# Distribution of proteins across cytoplasmic, inner membrane and outer membrane fractions of Azotobacter vinelandii

Azotobacter vinelandii cells were shifted to nitrogen-free medium and then lysed and fractionated. Ultracentrifugation separated the soluble material (cytoplasm) from the membranes. Sarkosyl then dissolved the inner membrane, and hot SDS solubilised the sarkosyl-insoluble outer membrane. Comparing each protein across the three fractions indicates where it resides in the cell.

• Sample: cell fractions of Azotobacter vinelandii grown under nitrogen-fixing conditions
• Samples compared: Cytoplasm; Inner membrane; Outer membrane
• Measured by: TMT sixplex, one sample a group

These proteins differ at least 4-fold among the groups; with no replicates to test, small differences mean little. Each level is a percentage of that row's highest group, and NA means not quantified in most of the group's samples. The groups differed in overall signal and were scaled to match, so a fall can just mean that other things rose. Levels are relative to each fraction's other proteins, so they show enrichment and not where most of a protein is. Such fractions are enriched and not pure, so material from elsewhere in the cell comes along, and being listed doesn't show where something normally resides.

gene or accession	name	Cytoplasm	Inner membrane	Outer membrane
oprF	major outer membrane porin OprF	2	1	100
oprI	outer membrane lipoprotein OprI	<1	3	100
oprL	peptidoglycan-associated outer membrane lipoprotein	1	<1	100
[locus_tag=Avin_16040]	hypothetical protein	7	24	100
groEL	chaperonin GroEL/Hsp60	100	11	30
[locus_tag=Avin_41140]	OmpA family protein	14	9	100
sodB	Fe-Superoxide dismutase	100	6	19
pagL	lipidA 3-O-deacylase	3	4	100
mosB	Molybdenum storage protein beta subunit, MosB	100	25	22
pykA-1	Pyruvate kinase	100	15	16
glnA	glutamine synthetase, type I	100	12	17
aceE	pyruvate dehydrogenase, E1 component	100	28	20
fumB	fumarate hydratase, class I	100	16	21
pgi-1	Glucose-6-phosphate isomerase	100	8	13
icd	isocitrate dehydrogenase, NADP-dependent, Icd	100	17	48
[locus_tag=Avin_07980]	Iron-containing alcohol dehydrogenase	100	17	34
ahpC	Alkyl hydroperoxide reductase	100	12	46
acnB	Aconitate hydratase 2	100	17	34
mosA	Molybdenum storage protein subunit A	100	14	17
[locus_tag=Avin_50800]	conserved hypothetical protein	8	5	100
[locus_tag=Avin_19520]	outer membrane lipoprotein	2	3	100
eda-1	KDPG aldolase	100	11	21
yajC	preprotein translocase, YajC subunit	9	31	100
rplR	50S ribosomal protein L18	4	61	100
[locus_tag=Avin_13940]	TonB-dependent receptor	15	11	100
oprG-1	OmpW family outer membrane porin	11	12	100
[locus_tag=Avin_11700]	Cold shock domain family protein	100	8	8
serA	D-3-phosphoglycerate dehydrogenase	100	19	32
[locus_tag=Avin_40720]	Ribosomal protein S20p	9	26	100
[locus_tag=Avin_03930]	phasin family protein	5	5	100
[locus_tag=Avin_06250]	50S ribosomal protein L3	15	87	100
atpA	ATP synthase F1, alpha subunit	100	42	21
atpD	ATP synthase F1, beta subunit	100	44	24
[locus_tag=Avin_06380]	30S ribosomal protein S14	2	45	100
phbA	polyhydroxybutyrate biosynthetic beta-ketothiolase	100	11	15
rpmD	50S ribosomal protein L30	10	12	100
rplB	50S ribosomal protein L2	10	54	100
bfr	bacterioferritin	46	19	100
[locus_tag=Avin_06480]	30S ribosomal protein S11	8	43	100
trxA	Thioredoxin 1, trx1	100	4	10
cydA	Cytochrome bd ubiquinol oxidase, subunit I	14	100	7
algD	GDP-mannose 6-dehydrogenase	100	21	42
glyA	glycine hydroxymethyltransferase	100	14	25
[locus_tag=Avin_06260]	Ribosomal protein L4/L1e	11	100	27
ilvC	Acetohydroxy acid isomeroreductase	100	13	24
rpsG	30S ribosomal protein S7	24	87	100
[locus_tag=Avin_50810]	DUF877 family protein	11	9	100
rne	Ribonuclease E	10	18	100
rplS	Ribosomal protein L19	16	98	100
mvaT	Transcriptional regulator MvaT	13	100	37
rplQ	50S ribosomal protein L17	6	50	100
ccoO	cytochrome c oxidase, cbb3-type, subunit II	8	19	100
groES	Co-chaperonin GroES/Cpn10	100	5	9
[locus_tag=Avin_03910]	esterase, poly(3-hydroxybutyrate) depolymerase	13	41	100
aldA	aldehyde dehydrogenase (NAD+)	100	12	28
fba	class II fructose-1,6-bisphosphate aldolase	100	18	14
phbB	Acetoacetl-CoA reductase in PHB biosynthesis	100	9	48
ahcY	S-adenosyl-L-homocysteine hydrolase	100	13	19
rpsD	30S ribosomal protein S4	15	73	100
rplT	50S ribosomal protein L20	20	49	100
rpsI	30S ribosomal protein S9	7	100	87
etfB2	Electron transfer flavoprotein beta-subunit	100	9	24
glcB	malate synthase G	100	7	15
[locus_tag=Avin_00380]	Flavoprotein, WrbA family	100	8	15
edd-2	6-phosphogluconate dehydratase	100	16	38
btuB	TonB-dependent vitamin B12 receptor	6	8	100
[locus_tag=Avin_27200]	LamB type porin	4	4	100
rplI	50S ribosomal protein L9	100	40	16
ohr	organic hydroperoxide resistance protein (OsmC family)	100	27	19
rplP	ribosomal protein L16	24	100	59
phbC	PHB synthase	12	30	100
cspA	Cold-shock-like protein	100	4	6
[locus_tag=Avin_01360]	conserved hypothetical protein	100	13	12
[locus_tag=Avin_18740]	Acetyl-CoA hydrolase/transferase	100	14	21
[locus_tag=Avin_45950]	flavodoxin I	100	19	28
rplL	50S ribosomal protein L7/L12	100	21	15
[locus_tag=Avin_48920]	Bacterial outer membrane porin	5	5	100
rplU	ribosomal protein L21	18	100	82
[locus_tag=Avin_37860]	conserved hypothetical protein	11	30	100
algJ	alginate biosynthesis outer membrane protein AlgJ	7	7	100
[locus_tag=Avin_47540]	regulatory protein	12	56	100
[locus_tag=Avin_09350]	TonB-dependent siderophore receptor	6	5	100
rpsF	30S ribosomal protein S6	22	100	77
pgk	Phosphoglycerate kinase	100	7	16
katG	heme catalase/peroxidase HPI	100	9	14
hfq	RNA chaperone Hfq	15	14	100
rpsP	ribosomal protein S16	23	100	39
nifU	Nitrogen fixation Fe-S cluster scaffold protein	100	19	63
rpsL	30S ribosomal protein S12	6	49	100
rpsB	30S ribosomal protein S2	15	66	100
rpsU	ribosomal protein S21	11	76	100
[locus_tag=Avin_35210]	Peptidyl-prolyl cis-trans isomerase	25	97	100
pnp	polyribonucleotide nucleotidyltransferase	100	16	22
algC	Phosphomannomutase/phosphoglucomutase AlgC	100	11	23
[locus_tag=Avin_06400]	50S ribosomal protein L6	18	100	91
rplM	50 S ribosomal protein L13	21	95	100
efp	translation elongation factor P	100	10	15
eno-6	Enolase	100	12	13
[locus_tag=Avin_24750]	nitroreductase	100	5	7
[locus_tag=Avin_06270]	50S ribosomal protein L23	9	100	67
rpmB	ribosomal protein L28	24	72	100
[locus_tag=Avin_31830]	hypothetical protein	5	16	100
galU	UTP-glucose-1-phosphate uridylyltransferase	100	4	7
clpP	Peptidase S14, ClpP	100	9	14
ilvE	Branched-chain amino acid aminotransferase I	100	11	13
rpsO	ribosomal protein S15	24	100	51
rpsR	30S ribosomal protein S18	17	55	100
[locus_tag=Avin_40090]	outer membrane copper transport protein	4	6	100
[locus_tag=Avin_29200]	Trimeric LpxA-like superfamily protein	100	10	17
cydB	Cytochrome bd ubiquinol oxidase, subunit II	16	100	32
[locus_tag=Avin_35040]	conserved hypothetical protein	14	100	39
[locus_tag=Avin_41320]	conserved hypothetical protein	14	44	100
zwf-1	Glucose-6-phosphate dehydrogenase	100	11	36
glk-2	glucokinase	14	30	100
lptD	Organic solvent tolerance protein	12	10	100
pykA-6	Pyruvate kinase	100	14	22
[locus_tag=Avin_23510]	peptidylprolyl isomerase	100	16	20
fabB	3-oxoacyl-(acyl-carrier-protein) synthase, FabB	100	5	10
[locus_tag=Avin_06670]	Thioredoxin protein	100	18	16
rpmA	ribosomal protein L27	9	100	84
[locus_tag=Avin_47460]	ThiJ/PfpI family protein	100	20	22
[locus_tag=Avin_17950]	Cold-shock DNA-binding domain-containing protein	100	4	7
ndk	Nucleoside-diphosphate kinase	100	20	14
[locus_tag=Avin_39700]	Ferredoxin	100	18	15
[locus_tag=Avin_13020]	Conserved hypothetical protein	18	31	100
tatA	Twin-arginine translocation protein	11	100	76
actP	cation/acetate symporter ActP	13	100	50
[locus_tag=Avin_51780]	alpha-glucosidase	100	23	16
[locus_tag=Avin_35160]	Zinc-containing alcohol dehydrogenase-like protein	100	8	11
sthA	soluble pyridine nucleotide transhydrogenase	100	15	41
[locus_tag=Avin_41530]	ribosomal protein L25	100	22	27
speC	Ornithine decarboxylase	100	5	10
talB-3	transaldolase	100	15	19
tyrB	tyrosine aminotransferase	100	10	27
fliC	Flagellin	61	21	100
dacA	D-Alanyl-D-Alanine carboxypeptidase	21	100	55
cysK	Cysteine synthase K/M:Cysteine synthase K	100	11	40
[locus_tag=Avin_34720]	hypothetical protein	13	37	100
[locus_tag=Avin_10050]	bacterioferritin protein	36	14	100
frr	ribosome recycling factor	100	7	21
fbp	fructose-1,6-bisphosphatase	100	17	32
zwf-2	Glucose-6-phosphate dehydrogenase	100	6	14
rpsS	30S ribosomal protein S19	14	100	51
[locus_tag=Avin_22830]	TonB-dependent receptor	10	5	100
rraA	Regulator of ribonuclease activity A, RraA	100	12	11
ribH	6,7-dimethyl-8-ribityllumazine synthase	100	16	39
[locus_tag=Avin_17900]	sulphate transporter	11	36	100
rpmF	50S ribosomal protein L32	21	41	100
[locus_tag=Avin_37010]	TonB-dependent ferrisiderophore receptor protein	5	8	100
maeB	malate dehydrogenase (oxaloacetate decarboxylating) (NADP+)	100	20	29
argD	Acetylornithine and succinylornithine aminotransferase	100	13	29
grpE	GrpE protein	100	14	68
aroA	3-phosphoshikimate 1-carboxyvinyltransferase / Prephenate dehydrogenase	100	11	18
nifF	Flavodoxin, nifF	100	9	29
eno-2	Enolase	12	100	63
algA	mannose-1-phosphate guanylyltransferase/mannose-6-phosphate isomerase	19	71	100
fruA	Fructose phosphotransferase system IIBC component	18	60	100
[locus_tag=Avin_01240]	OprE-like outer membrane porin	5	7	100
[locus_tag=Avin_43450]	conserved hypothetical protein	16	39	100
gcvT3	glycine cleavage system T protein	100	21	18
carB	Carbamoyl-phosphate synthase, large subunit, glutamine-dependent	100	13	35
[locus_tag=Avin_14040]	Glutaredoxin4 protein	100	24	33
[locus_tag=Avin_48300]	Fumarylacetoacetate (FAA) hydrolase family protein	100	11	16
ppiD	PpiC-type peptidyl-prolyl cis-trans isomerase	25	100	32
trpC	Indole-3-glycerol-phosphate synthase	100	39	23
[locus_tag=Avin_12880]	organic solvent tolerance ABC efflux transporter, auxiliary component	100	12	23
[locus_tag=Avin_41230]	D-glycerate dehydrogenase	100	18	22
sodA	CU-Zn Superoxide dismutase	100	9	25
argJ	arginine biosynthesis bifunctional protein ArgJ	100	19	17
[locus_tag=Avin_35150]	Aminopeptidase, M18 family	100	9	22
[locus_tag=Avin_51060]	glutaredoxin-related protein	100	5	9
[locus_tag=Avin_27030]	Inositol monophosphatase	100	16	21
[locus_tag=Avin_00430]	Tim44-like domain protein	14	91	100
dapA	dihydrodipicolinate synthase	100	19	25
gltB	Glutamate synthase large subunit protein	100	17	57
thiG	Thiazole biosynthesis (protein ThiG	100	7	18
eftA1	Electron transfer flavoprotein, alpha subunit	100	12	74
[locus_tag=Avin_48620]	Aldose 1-epimerase family protein	100	13	25
metZ	O-succinylhomoserine sulfhydrylase protein	100	8	13
[locus_tag=Avin_17570]	3-oxoacid CoA-transferase, subunit A	100	13	19
cycA	Cytochrome c4	24	100	33
[locus_tag=Avin_22980]	Cobalamin synthesis protein	20	35	100
csd2	CRISPR-associated protein Csd2	100	15	23
ilvD	Dihydroxy-acid dehydratase	100	24	30
greA	Prokaryotic transcription elongation factor GreA	100	25	25
carA	Carbamoyl-phosphate synthase, small subunit	100	14	50
hflK	membrane bound protease regulator HflK	36	100	24
[locus_tag=Avin_00570]	hypothetical protein	4	6	100
[locus_tag=Avin_37800]	NADH:flavin xenobiotic reductase	100	8	25
[locus_tag=Avin_05510]	beta-ketoacyl synthase	100	15	31
[locus_tag=Avin_33900]	Aldo/Keto reductase with a Twin-arginine translocation pathway signal	100	25	31
[locus_tag=Avin_07240]	conserved hypothetical protein	7	7	100
[locus_tag=Avin_51570]	multidrug efflux pump RND-family outer membrane protein	9	14	100
lctP	L-lactate permease	16	100	20
[locus_tag=Avin_46880]	Conserved hypothetical protein	18	100	63
[locus_tag=Avin_03540]	ATP-dependent RNA helicase, DEAD box family	14	27	100
[locus_tag=Avin_00870]	lipoprotein	12	29	100
hemB	Delta-aminolevulinic acid dehydratase	100	16	48
gspG2	General secretion pathway protein G	23	100	44
[locus_tag=Avin_12860]	organic solvent tolerance ABC efflux transporter, permease component	10	100	37
[locus_tag=Avin_06990]	conserved hypothetical protein	19	100	51
cycB	cytochrome c5 protein	36	100	11
acoB	acetoin:2,6-dichlorophenolindophenol oxidoreductase beta subunit AcoB	100	12	17
serS	seryl-tRNA synthetase	100	23	25
hisD	histidinol dehydrogenase, HisD	100	23	49
leuD	3-isopropylmalate dehydratase small subunit , LeuD	100	22	35
[locus_tag=Avin_29470]	hypothetical protein	9	19	100
[locus_tag=Avin_27530]	conserved hypothetical protein	100	7	19
[locus_tag=Avin_47300]	iron ABC transporter, periplasmic iron-binding protein	100	11	16
pdxJ	pyridoxal phosphate biosynthetic protein PdxJ	100	9	15
aldH	aldehyde dehydrogenase (NAD+)	100	11	22
argC	N-acetyl-gamma-glutamyl-phosphate reductase	100	11	26
[locus_tag=Avin_12530]	conserved hypothetical protein	100	24	31
ffh	signal recognition particle protein	23	100	87
[locus_tag=Avin_18650]	histidine triad (HIT) family protein	100	23	29
serC	Phosphoserine aminotransferase	100	13	23
[locus_tag=Avin_49110]	redox protein	100	7	24
[locus_tag=Avin_39430]	NADH:flavin oxidoreductase/NADH oxidase	100	18	21
fadA	fatty-acid oxidation complex beta-subunit FadA	100	19	17
fpr1	NADPH: ferredoxin reductase	100	22	36
[locus_tag=Avin_36820]	arsenate reductase	100	21	26
[locus_tag=Avin_26320]	FAD-dependent pyridine nucleotide-disulphide oxidoreductase	100	23	24
[locus_tag=Avin_02460]	conserved hypothetical protein	100	22	30
zwf-4	Glucose-6-phosphate dehydrogenase	100	9	10
agaA	Agarase	100	14	42

Outer membrane proteins (OprF, OprI, OprL, PagL, the OmpW-family porin) peak sharply in the outer membrane fraction, while metabolic enzymes, chaperonins and superoxide dismutases peak in the cytoplasm. The signal recognition particle protein Ffh peaks in the inner membrane fraction. Ribosomal proteins as a group are about equally abundant in the two membrane fractions and lower in the cytoplasm; some, such as L18 and S20, are highest in the outer membrane fraction, while L7/L12 peaks in the cytoplasm. This suggests that ribosomes pellet with the membranes. The inner-membrane translocase subunit YajC is also highest in the outer membrane fraction, which suggests that the sarkosyl separation is incomplete.